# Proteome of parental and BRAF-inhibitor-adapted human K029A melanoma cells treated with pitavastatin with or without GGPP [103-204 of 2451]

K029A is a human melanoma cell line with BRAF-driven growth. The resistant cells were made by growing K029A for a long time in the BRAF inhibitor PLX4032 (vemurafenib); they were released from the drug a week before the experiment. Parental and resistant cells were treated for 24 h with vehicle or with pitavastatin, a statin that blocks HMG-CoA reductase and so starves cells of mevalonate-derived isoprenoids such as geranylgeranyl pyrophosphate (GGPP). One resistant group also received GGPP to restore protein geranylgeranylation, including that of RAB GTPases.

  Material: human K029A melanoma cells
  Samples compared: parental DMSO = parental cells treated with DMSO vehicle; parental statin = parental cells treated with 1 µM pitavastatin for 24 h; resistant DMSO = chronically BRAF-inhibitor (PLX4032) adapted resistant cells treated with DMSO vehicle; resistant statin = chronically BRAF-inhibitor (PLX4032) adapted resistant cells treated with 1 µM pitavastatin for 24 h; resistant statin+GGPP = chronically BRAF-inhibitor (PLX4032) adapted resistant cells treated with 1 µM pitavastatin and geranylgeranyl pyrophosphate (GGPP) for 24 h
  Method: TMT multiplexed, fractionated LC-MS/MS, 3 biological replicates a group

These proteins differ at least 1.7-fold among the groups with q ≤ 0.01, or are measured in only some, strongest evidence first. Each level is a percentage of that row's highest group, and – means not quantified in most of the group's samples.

  CPVL (Probable serine carboxypeptidase CPVL) [Q9H3G5]: parental DMSO = 100, parental statin = 92, resistant DMSO = 3, resistant statin = 3, resistant statin+GGPP = 3
  HKDC1 (Hexokinase HKDC1) [Q2TB90]: parental DMSO = 6, parental statin = 7, resistant DMSO = 97, resistant statin = 91, resistant statin+GGPP = 100
  IL18 (Interleukin-18) [Q14116]: parental DMSO = 7, parental statin = 9, resistant DMSO = 96, resistant statin = 98, resistant statin+GGPP = 100
  OCA2 (P protein) [Q04671]: parental DMSO = 100, parental statin = 99, resistant DMSO = 3, resistant statin = 3, resistant statin+GGPP = 3
  ITPKB (Inositol-trisphosphate 3-kinase B) [P27987]: parental DMSO = 100, parental statin = 90, resistant DMSO = 8, resistant statin = 9, resistant statin+GGPP = 8
  CTSB (Cathepsin B) [P07858]: parental DMSO = 93, parental statin = 100, resistant DMSO = 7, resistant statin = 9, resistant statin+GGPP = 8
  NIBAN1 (Protein Niban 1) [Q9BZQ8]: parental DMSO = 9, parental statin = 9, resistant DMSO = 97, resistant statin = 92, resistant statin+GGPP = 100
  GDA (Guanine deaminase) [Q9Y2T3]: parental DMSO = 7, parental statin = 7, resistant DMSO = 98, resistant statin = 85, resistant statin+GGPP = 100
  H1-0 (Histone H1.0) [P07305]: parental DMSO = 6, parental statin = 6, resistant DMSO = 75, resistant statin = 100, resistant statin+GGPP = 76
  CHN2 (Beta-chimaerin) [A0A2R8YEI5]: parental DMSO = 100, parental statin = 98, resistant DMSO = 6, resistant statin = 7, resistant statin+GGPP = 6
  RAB27A (Ras-related protein Rab-27A) [P51159]: parental DMSO = 100, parental statin = 91, resistant DMSO = 3, resistant statin = 5, resistant statin+GGPP = 5
  IGFBP6 (Insulin-like growth factor-binding protein 6) [P24592]: parental DMSO = 2, parental statin = 2, resistant DMSO = 16, resistant statin = 100, resistant statin+GGPP = 13
  S100A4 (Protein S100-A4) [P26447]: parental DMSO = 8, parental statin = 8, resistant DMSO = 73, resistant statin = 100, resistant statin+GGPP = 86
  KYNU (Kynureninase) [Q16719]: parental DMSO = 7, parental statin = 7, resistant DMSO = 94, resistant statin = 100, resistant statin+GGPP = 87
  DCP1B (mRNA-decapping enzyme 1B) [Q8IZD4]: parental DMSO = 3, parental statin = 3, resistant DMSO = 100, resistant statin = 92, resistant statin+GGPP = 91
  TJP1 (Tight junction protein 1 (Zona occludens 1), isoform CRA_a) [G3V1L9]: parental DMSO = 10, parental statin = 10, resistant DMSO = 92, resistant statin = 100, resistant statin+GGPP = 93
  LAMA5 (Laminin subunit alpha-5) [O15230]: parental DMSO = 9, parental statin = 9, resistant DMSO = 50, resistant statin = 100, resistant statin+GGPP = 47
  MAP7D2 (MAP7 domain-containing protein 2) [Q96T17]: parental DMSO = 100, parental statin = 100, resistant DMSO = 5, resistant statin = 7, resistant statin+GGPP = 6
  DPP4 (Dipeptidyl peptidase 4) [P27487]: parental DMSO = 98, parental statin = 100, resistant DMSO = 7, resistant statin = 9, resistant statin+GGPP = 9
  RPP25 (Ribonuclease P protein subunit p25) [Q9BUL9]: parental DMSO = 6, parental statin = 7, resistant DMSO = 100, resistant statin = 83, resistant statin+GGPP = 93
  GTSF1 (Family with sequence similarity 112, member B, isoform CRA_b) [G3V1V4]: parental DMSO = 2, parental statin = 3, resistant DMSO = 92, resistant statin = 67, resistant statin+GGPP = 100
  PLAUR (Urokinase plasminogen activator surface receptor) [Q03405]: parental DMSO = 6, parental statin = 8, resistant DMSO = 85, resistant statin = 100, resistant statin+GGPP = 87
  CPA4 (Carboxypeptidase A4) [Q9UI42]: parental DMSO = 4, parental statin = 5, resistant DMSO = 97, resistant statin = 40, resistant statin+GGPP = 100
  CELF2 (CUGBP Elav-like family member 2) [A0A0J9YXJ0]: parental DMSO = 98, parental statin = 100, resistant DMSO = 6, resistant statin = 6, resistant statin+GGPP = 7
  WNK4 (Serine/threonine-protein kinase WNK4) [Q96J92]: parental DMSO = 5, parental statin = 6, resistant DMSO = 100, resistant statin = 90, resistant statin+GGPP = 92
  CYB5R2 (NADH-cytochrome b5 reductase 2) [Q6BCY4]: parental DMSO = 9, parental statin = 9, resistant DMSO = 96, resistant statin = 100, resistant statin+GGPP = 71
  CYP27A1 (Sterol 26-hydroxylase, mitochondrial) [Q02318]: parental DMSO = 100, parental statin = 100, resistant DMSO = 6, resistant statin = 10, resistant statin+GGPP = 8
  CRIP2 (Cysteine-rich protein 2) [P52943]: parental DMSO = 6, parental statin = 7, resistant DMSO = 82, resistant statin = 100, resistant statin+GGPP = 83
  QPRT (Nicotinate-nucleotide pyrophosphorylase [carboxylating]) [Q15274]: parental DMSO = 100, parental statin = 99, resistant DMSO = 5, resistant statin = 6, resistant statin+GGPP = 6
  H0Y626 (RING-type E3 ubiquitin transferase): parental DMSO = 7, parental statin = 7, resistant DMSO = 72, resistant statin = 100, resistant statin+GGPP = 83
  HOOK1 (Protein Hook homolog 1) [Q9UJC3]: parental DMSO = 100, parental statin = 98, resistant DMSO = 4, resistant statin = 5, resistant statin+GGPP = 3
  SIRPA (Tyrosine-protein phosphatase non-receptor type substrate 1) [P78324]: parental DMSO = 91, parental statin = 100, resistant DMSO = 5, resistant statin = 5, resistant statin+GGPP = 5
  PRUNE2 (Protein prune homolog 2) [Q8WUY3]: parental DMSO = 91, parental statin = 100, resistant DMSO = 5, resistant statin = 7, resistant statin+GGPP = 7
  DNAJC6 (Auxilin) [O75061]: parental DMSO = 8, parental statin = 9, resistant DMSO = 100, resistant statin = 97, resistant statin+GGPP = 90
  HINT3 (Adenosine 5'-monophosphoramidase HINT3) [Q9NQE9]: parental DMSO = 100, parental statin = 100, resistant DMSO = 1, resistant statin = 3, resistant statin+GGPP = 3
  NHERF2 (Na(+)/H(+) exchange regulatory cofactor NHE-RF2) [Q15599]: parental DMSO = 9, parental statin = 10, resistant DMSO = 83, resistant statin = 100, resistant statin+GGPP = 79
  ABHD2 (Monoacylglycerol lipase ABHD2) [P08910]: parental DMSO = 75, parental statin = 100, resistant DMSO = 8, resistant statin = 9, resistant statin+GGPP = 8
  CDH1 (Cadherin-1) [A0A087WXI5]: parental DMSO = 100, parental statin = 100, resistant DMSO = 5, resistant statin = 7, resistant statin+GGPP = 6
  CTSH (Pro-cathepsin H) [P09668]: parental DMSO = 100, parental statin = 85, resistant DMSO = 5, resistant statin = 6, resistant statin+GGPP = 5
  LXN (Latexin) [Q9BS40]: parental DMSO = 100, parental statin = 86, resistant DMSO = 6, resistant statin = 7, resistant statin+GGPP = 6
  HLA-DQB1 (HLA class II histocompatibility antigen, DQ beta 1 chain) [P01920]: parental DMSO = 9, parental statin = 8, resistant DMSO = 79, resistant statin = 100, resistant statin+GGPP = 79
  IL13RA2 (Interleukin-13 receptor subunit alpha-2) [Q14627]: parental DMSO = 10, parental statin = 12, resistant DMSO = 98, resistant statin = 100, resistant statin+GGPP = 92
  SERPINB1 (Leukocyte elastase inhibitor) [P30740]: parental DMSO = 9, parental statin = 10, resistant DMSO = 80, resistant statin = 100, resistant statin+GGPP = 75
  ALDH2 (Aldehyde dehydrogenase, mitochondrial) [P05091]: parental DMSO = 7, parental statin = 8, resistant DMSO = 76, resistant statin = 100, resistant statin+GGPP = 79
  C4BPA (C4b-binding protein alpha chain) [P04003]: parental DMSO = 99, parental statin = 100, resistant DMSO = 7, resistant statin = 11, resistant statin+GGPP = 8
  CDK6 (Cyclin-dependent kinase 6) [Q00534]: parental DMSO = 11, parental statin = 10, resistant DMSO = 96, resistant statin = 79, resistant statin+GGPP = 100
  LOXL3 (Lysyl oxidase homolog 3) [P58215]: parental DMSO = 6, parental statin = 6, resistant DMSO = 69, resistant statin = 88, resistant statin+GGPP = 100
  ENTPD1 (Ectonucleoside triphosphate diphosphohydrolase 1) [P49961]: parental DMSO = 94, parental statin = 100, resistant DMSO = 6, resistant statin = 7, resistant statin+GGPP = 6
  GRB10 (Growth factor receptor-bound protein 10) [A0A2R8YCL1]: parental DMSO = 100, parental statin = 100, resistant DMSO = 9, resistant statin = 11, resistant statin+GGPP = 11
  HMGN5 (High mobility group nucleosome-binding domain-containing protein 5) [P82970]: parental DMSO = 95, parental statin = 100, resistant DMSO = 8, resistant statin = 10, resistant statin+GGPP = 9
  PUDP (Pseudouridine-5'-phosphatase) [Q08623]: parental DMSO = 100, parental statin = 94, resistant DMSO = 3, resistant statin = 2, resistant statin+GGPP = 2
  AK4 (Adenylate kinase 4, mitochondrial) [P27144]: parental DMSO = 9, parental statin = 10, resistant DMSO = 91, resistant statin = 100, resistant statin+GGPP = 83
  ARHGDIB (Rho GDP-dissociation inhibitor 2) [P52566]: parental DMSO = 7, parental statin = 9, resistant DMSO = 100, resistant statin = 95, resistant statin+GGPP = 100
  BCAR3 (Breast cancer anti-estrogen resistance protein 3) [O75815]: parental DMSO = 11, parental statin = 11, resistant DMSO = 100, resistant statin = 75, resistant statin+GGPP = 81
  TRIM47 (E3 ubiquitin-protein ligase TRIM47) [Q96LD4]: parental DMSO = 7, parental statin = 7, resistant DMSO = 84, resistant statin = 100, resistant statin+GGPP = 84
  KCNAB2 (Voltage-gated potassium channel subunit beta-2) [Q13303]: parental DMSO = 100, parental statin = 97, resistant DMSO = 9, resistant statin = 11, resistant statin+GGPP = 9
  S100A3 (Protein S100-A3) [P33764]: parental DMSO = 7, parental statin = 8, resistant DMSO = 62, resistant statin = 100, resistant statin+GGPP = 97
  ITGA1 (Integrin alpha-1) [P56199]: parental DMSO = 11, parental statin = 12, resistant DMSO = 65, resistant statin = 100, resistant statin+GGPP = 68
  CTNNB1 (Catenin beta-1) [A0A2R8Y5A3]: parental DMSO = 100, parental statin = 97, resistant DMSO = 10, resistant statin = 12, resistant statin+GGPP = 12
  PRSS23 (Serine protease 23) [O95084]: parental DMSO = 4, parental statin = 5, resistant DMSO = 25, resistant statin = 100, resistant statin+GGPP = 24
  GPNMB (Transmembrane glycoprotein NMB) [A0A3B3ISS6]: parental DMSO = 95, parental statin = 100, resistant DMSO = 11, resistant statin = 10, resistant statin+GGPP = 10
  MMP16 (Matrix metalloproteinase-16) [P51512]: parental DMSO = 7, parental statin = 8, resistant DMSO = 52, resistant statin = 100, resistant statin+GGPP = 43
  CT45A10 (Cancer/testis antigen family 45 member A10) [P0DMU9]: parental DMSO = 9, parental statin = 10, resistant DMSO = 89, resistant statin = 75, resistant statin+GGPP = 100
  PGM5 (Phosphoglucomutase-like protein 5) [Q15124]: parental DMSO = 100, parental statin = 96, resistant DMSO = 6, resistant statin = 8, resistant statin+GGPP = 8
  TSPAN10 (Tetraspanin) [A0A087WWT4]: parental DMSO = 100, parental statin = 93, resistant DMSO = 5, resistant statin = 6, resistant statin+GGPP = 4
  FMN1 (Formin-1) [Q68DA7]: parental DMSO = 100, parental statin = 98, resistant DMSO = 10, resistant statin = 13, resistant statin+GGPP = 11
  S100A16 (Protein S100-A16) [Q96FQ6]: parental DMSO = 6, parental statin = 7, resistant DMSO = 96, resistant statin = 100, resistant statin+GGPP = 89
  FERMT1 (Fermitin family homolog 1) [Q9BQL6]: parental DMSO = 9, parental statin = 9, resistant DMSO = 75, resistant statin = 100, resistant statin+GGPP = 73
  STXBP1 (Syntaxin-binding protein 1) [P61764]: parental DMSO = 98, parental statin = 100, resistant DMSO = 10, resistant statin = 12, resistant statin+GGPP = 11
  DCLK1 (Serine/threonine-protein kinase DCLK1) [O15075]: parental DMSO = 99, parental statin = 100, resistant DMSO = 4, resistant statin = 6, resistant statin+GGPP = 5
  GREB1 (Protein GREB1) [Q4ZG55]: parental DMSO = 100, parental statin = 99, resistant DMSO = 9, resistant statin = 11, resistant statin+GGPP = 10
  B4GALNT1 (Beta-1,4 N-acetylgalactosaminyltransferase 1) [Q00973]: parental DMSO = 9, parental statin = 7, resistant DMSO = 64, resistant statin = 100, resistant statin+GGPP = 58
  HMOX1 (Heme oxygenase 1) [P09601]: parental DMSO = 84, parental statin = 100, resistant DMSO = 10, resistant statin = 9, resistant statin+GGPP = 11
  MYO5A (Unconventional myosin-Va) [Q9Y4I1]: parental DMSO = 99, parental statin = 100, resistant DMSO = 11, resistant statin = 14, resistant statin+GGPP = 13
  MBP (Myelin basic protein) [P02686]: parental DMSO = 100, parental statin = 89, resistant DMSO = 3, resistant statin = 3, resistant statin+GGPP = 3
  APOBEC3G (DNA dC->dU-editing enzyme APOBEC-3G) [Q9HC16]: parental DMSO = 8, parental statin = 8, resistant DMSO = 65, resistant statin = 100, resistant statin+GGPP = 64
  CRYBG1 (Beta/gamma crystallin domain-containing protein 1) [Q9Y4K1]: parental DMSO = 8, parental statin = 8, resistant DMSO = 91, resistant statin = 100, resistant statin+GGPP = 95
  SERPINA3 (Alpha-1-antichymotrypsin) [P01011]: parental DMSO = 5, parental statin = 5, resistant DMSO = 16, resistant statin = 100, resistant statin+GGPP = 14
  NHS (Actin remodeling regulator NHS) [Q6T4R5]: parental DMSO = 7, parental statin = 8, resistant DMSO = 100, resistant statin = 86, resistant statin+GGPP = 86
  TIMP3 (Metalloproteinase inhibitor 3) [P35625]: parental DMSO = 8, parental statin = 10, resistant DMSO = 39, resistant statin = 100, resistant statin+GGPP = 29
  AHR (Aryl hydrocarbon receptor) [P35869]: parental DMSO = 10, parental statin = 9, resistant DMSO = 95, resistant statin = 100, resistant statin+GGPP = 88
  FLNB (Filamin-B) [O75369]: parental DMSO = 12, parental statin = 12, resistant DMSO = 99, resistant statin = 97, resistant statin+GGPP = 100
  RENBP (N-acylglucosamine 2-epimerase) [P51606]: parental DMSO = 100, parental statin = 94, resistant DMSO = 6, resistant statin = 7, resistant statin+GGPP = 6
  LOXL2 (Lysyl oxidase homolog 2) [Q9Y4K0]: parental DMSO = 6, parental statin = 6, resistant DMSO = 62, resistant statin = 100, resistant statin+GGPP = 83
  METTL9 (Protein-L-histidine N-pros-methyltransferase) [Q9H1A3]: parental DMSO = 91, parental statin = 100, resistant DMSO = 7, resistant statin = 8, resistant statin+GGPP = 8
  CAPG (Macrophage-capping protein) [P40121]: parental DMSO = 100, parental statin = 95, resistant DMSO = 10, resistant statin = 12, resistant statin+GGPP = 10
  CAV1 (Caveolin-1) [Q03135]: parental DMSO = 12, parental statin = 12, resistant DMSO = 97, resistant statin = 83, resistant statin+GGPP = 100
  SLC2A1 (Solute carrier family 2, facilitated glucose transporter member 1) [P11166]: parental DMSO = 11, parental statin = 12, resistant DMSO = 91, resistant statin = 92, resistant statin+GGPP = 100
  CALB2 (Calretinin) [P22676]: parental DMSO = 11, parental statin = 12, resistant DMSO = 58, resistant statin = 80, resistant statin+GGPP = 100
  MARCKS (Myristoylated alanine-rich C-kinase substrate) [P29966]: parental DMSO = 98, parental statin = 100, resistant DMSO = 12, resistant statin = 19, resistant statin+GGPP = 12
  BCAT1 (Branched-chain-amino-acid aminotransferase, cytosolic) [P54687]: parental DMSO = 10, parental statin = 10, resistant DMSO = 93, resistant statin = 81, resistant statin+GGPP = 100
  GRAMD1B (GRAM domain-containing protein 1B) [A0A1B0GUD6]: parental DMSO = 10, parental statin = 10, resistant DMSO = 74, resistant statin = 100, resistant statin+GGPP = 79
  ADAMTS4 (A disintegrin and metalloproteinase with thrombospondin motifs 4) [O75173]: parental DMSO = 7, parental statin = 8, resistant DMSO = 28, resistant statin = 100, resistant statin+GGPP = 23
  NR4A3 (Nuclear receptor subfamily 4 group A member 3) [Q92570]: parental DMSO = 100, parental statin = 99, resistant DMSO = 6, resistant statin = 7, resistant statin+GGPP = 6
  LZTS1 (Leucine zipper putative tumor suppressor 1) [Q9Y250]: parental DMSO = 100, parental statin = 100, resistant DMSO = 10, resistant statin = 13, resistant statin+GGPP = 11
  GRAMD4 (GRAM domain-containing protein 4) [Q6IC98]: parental DMSO = 91, parental statin = 100, resistant DMSO = 9, resistant statin = 12, resistant statin+GGPP = 10
  ABCD1 (ATP-binding cassette sub-family D member 1) [P33897]: parental DMSO = 98, parental statin = 100, resistant DMSO = 10, resistant statin = 15, resistant statin+GGPP = 12
  PYCARD (Apoptosis-associated speck-like protein containing a CARD) [Q9ULZ3]: parental DMSO = 100, parental statin = 96, resistant DMSO = 8, resistant statin = 8, resistant statin+GGPP = 8
  COL5A2 (Collagen alpha-2(V) chain) [P05997]: parental DMSO = 11, parental statin = 11, resistant DMSO = 48, resistant statin = 100, resistant statin+GGPP = 47
  ACSL1 (Long-chain-fatty-acid--CoA ligase 1) [P33121]: parental DMSO = 92, parental statin = 100, resistant DMSO = 9, resistant statin = 11, resistant statin+GGPP = 12
  TTYH2 (Protein tweety homolog 2) [Q9BSA4]: parental DMSO = 93, parental statin = 100, resistant DMSO = 2, resistant statin = 2, resistant statin+GGPP = 2
  EPHA4 (Ephrin type-A receptor 4) [P54764]: parental DMSO = 82, parental statin = 100, resistant DMSO = 10, resistant statin = 11, resistant statin+GGPP = 11